## Cationic metabolites in small-intestinal and cecal contents of streptomycin-treated and untreated C57BL/6 mice

Lower small-intestinal and cecal contents from adult C57BL/6 mice, untreated or given the antibiotic streptomycin, were profiled for positively charged metabolites such as amino acids, amines and nucleosides. Streptomycin removes much of the resident microbiota, the community that normally consumes host- and diet-derived nutrients and limits early Salmonella colonization. The comparison shows which small molecules are made or used up by gut microbes in each region.

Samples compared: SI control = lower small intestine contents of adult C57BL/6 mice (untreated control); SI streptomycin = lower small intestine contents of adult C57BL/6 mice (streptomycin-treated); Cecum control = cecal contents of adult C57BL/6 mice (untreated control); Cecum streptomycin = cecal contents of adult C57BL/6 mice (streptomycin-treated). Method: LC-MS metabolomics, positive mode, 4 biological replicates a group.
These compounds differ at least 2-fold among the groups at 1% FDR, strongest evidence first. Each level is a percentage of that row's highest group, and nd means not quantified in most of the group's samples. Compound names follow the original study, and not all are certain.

| Molecule | SI control | SI streptomycin | Cecum control | Cecum streptomycin |
| --- | --- | --- | --- | --- |
| 5-Aminopentanoic acid | 2 | <1 | 100 | 40 |
| Urea | 58 | 65 | 1 | 100 |
| Ophthalmic acid | 16 | 37 | 3 | 100 |
| Pipecolic acid | 7 | 2 | 100 | 13 |
| gamma-Butyrobetaine | 14 | 3 | 100 | 5 |
| Hydroxyproline | 3 | 3 | 7 | 100 |
| Cytidine | 8 | 17 | 3 | 100 |
| Glycerophosphocholine | 100 | 3 | 19 | 2 |
| Urocanic acid | 10 | 57 | 2 | 100 |
| 4-Guanidinobutanoic acid | 12 | 26 | 6 | 100 |
| Glu-Glu | 100 | 18 | 3 | 8 |
| Creatinine | 37 | 49 | 2 | 100 |
| Arginine | 100 | 13 | 20 | 2 |
| Deoxycytidine | 25 | 38 | 4 | 100 |
| CAR 2:0 | 100 | 29 | 4 | 27 |
| 5-Hydroxylysine | 20 | 8 | 19 | 100 |
| Hypoxanthine | 55 | 7 | 100 | 3 |
| beta-Alanine | 13 | 14 | 100 | 45 |
| Putrescine | 100 | 5 | 45 | 9 |
| Carnitine | 100 | 46 | 7 | 67 |
| 1-Methylnicotinamide | 100 | 42 | 5 | 66 |
| N-Acetylvaline | 100 | 23 | 9 | 64 |
| SDMA | 17 | 14 | 72 | 100 |
| Spermine | 100 | 76 | 8 | 23 |
| Gly-Leu | 100 | 29 | 13 | 23 |
| Proline betaine | 100 | 21 | 7 | 56 |
| Cytosine | 13 | 32 | 5 | 100 |
| N-Acetylhistidine | 55 | 49 | 11 | 100 |
| ADMA | 20 | 15 | 64 | 100 |
| GABA | 18 | 12 | 13 | 100 |
| Trigonelline | 92 | 35 | 7 | 100 |
| Cysteine-glutathione disulfide | 100 | 8 | 5 | 5 |
| N1,N12-Diacetylspermine | 58 | 16 | 100 | 9 |
| 5-Hydroxyindoleacetic acid | 24 | 12 | 100 | 69 |
| Argininosuccinic acid | 15 | 40 | 14 | 100 |
| Carnosine | 24 | 21 | 16 | 100 |
| Nicotinamide | 22 | 14 | 100 | 8 |
| Pyridoxamine | 100 | 11 | 11 | 16 |
| Choline | 100 | 41 | 12 | 100 |
| Xanthosine | 10 | 23 | 19 | 100 |
| Acetylcholine | 100 | 14 | 26 | 29 |
| Proline | 24 | 17 | 13 | 100 |
| Mannosamine | 100 | 27 | 9 | 42 |
| Phenylalanine | 100 | 55 | 13 | 18 |
| N1-Acetylspermidine | 100 | 22 | 45 | 32 |
| 1-Methylhistamine | 100 | 17 | 64 | 29 |
| Threonine | 53 | 42 | 22 | 100 |
| Guanidinosuccinic acid | 89 | 42 | 16 | 100 |
| Ornithine | 41 | 62 | 14 | 100 |
| N-Acetylornithine | 100 | 26 | 47 | 24 |
| N6-Acetyllysine | 30 | 22 | 100 | 41 |
| Spermidine | 100 | 65 | 23 | 35 |
| Taurine | 100 | 51 | 41 | 13 |
| Tyramine | 95 | 18 | 100 | 50 |
| Gly-Gly | 100 | 39 | 27 | 51 |
| Agmatine | 100 | 28 | 58 | 30 |
| N1,N8-Diacetylspermidine | 23 | 17 | 72 | 100 |
| Methionine | 100 | 65 | 26 | 22 |
| Citrulline | 84 | 79 | 23 | 100 |
| S-Adenosylmethionine | 43 | 17 | 100 | 40 |
| Isoleucine | 100 | 76 | 20 | 34 |
| Asparagine | 51 | 58 | 22 | 100 |
| Leucine | 100 | 72 | 23 | 25 |
| Adenine | 30 | 20 | 100 | 35 |
| Cadaverine | 100 | 24 | 27 | 36 |
| Histamine | 100 | 25 | 35 | 66 |
| 5'-Methylthioadenosine | 22 | 22 | 100 | 54 |
| Glycine | 100 | 63 | 22 | 85 |
| N8-Acetylspermidine | 100 | 34 | 33 | 34 |
| Tyrosine | 100 | 56 | 25 | 30 |
| Glutamine | 100 | 48 | 45 | 28 |
| Imidazoleacetic acid | 40 | 34 | 38 | 100 |
| N-Acetylputrescine | 100 | 24 | 70 | 55 |
| Serotonin | 83 | 56 | 100 | 41 |
| Thymidine | 48 | 39 | 100 | 81 |
| Betaine aldehyde | 42 | 49 | 71 | 100 |

Typical bacterial fermentation products, including 5-aminopentanoic acid, pipecolic acid, gamma-butyrobetaine and beta-alanine, peak in untreated cecal contents and drop after streptomycin. In contrast, urea, creatinine, hydroxyproline, threonine and GABA accumulate in streptomycin-treated cecum. This fits a loss of microbial consumption of amino acids and nitrogen compounds, including urease activity.